# Polar metabolites in mouse bronchoalveolar lavage fluid over four weeks after bleomycin lung injury (HILIC)

Male C57BL/6 mice received intratracheal bleomycin, which injures the lung and leads to fibrosis over several weeks, or saline. Bronchoalveolar lavage fluid was collected 1, 2 or 4 weeks afterwards and its polar metabolites were profiled by hydrophilic-interaction LC-MS in negative ion mode.

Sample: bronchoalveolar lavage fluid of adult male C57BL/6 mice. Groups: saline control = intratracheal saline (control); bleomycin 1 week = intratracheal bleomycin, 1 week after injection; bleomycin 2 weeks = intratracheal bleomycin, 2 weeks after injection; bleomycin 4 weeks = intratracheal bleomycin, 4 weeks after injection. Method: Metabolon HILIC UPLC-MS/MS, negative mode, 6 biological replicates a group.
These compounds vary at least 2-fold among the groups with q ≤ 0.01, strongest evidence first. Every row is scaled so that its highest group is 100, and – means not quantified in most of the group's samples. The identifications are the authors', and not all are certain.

| molecule | saline control | bleomycin 1 week | bleomycin 2 weeks | bleomycin 4 weeks |
| --- | --- | --- | --- | --- |
| 2,6-Dihydroxybenzoic acid | 8 | 31 | 100 | 58 |
| Ascorbic acid 3-sulfate (tentative) | 19 | 100 | 84 | 36 |
| PI 18:0/20:4 | 26 | 76 | 100 | 77 |
| 3-Hydroxybutyric acid | 8 | 100 | 13 | 12 |
| 2,3-Dihydroxybutyric acid | 18 | 100 | 69 | 42 |
| Mannose | 21 | 100 | 63 | 37 |
| Ethylmalonic acid | 25 | 100 | 61 | 29 |
| 3-Hydroxyisobutyric acid | 27 | 100 | 60 | 30 |

The ketone body 3-hydroxybutyrate rises steeply one week after bleomycin and then falls to near control levels. The valine breakdown product 3-hydroxyisobutyrate and ethylmalonate show the same early peak.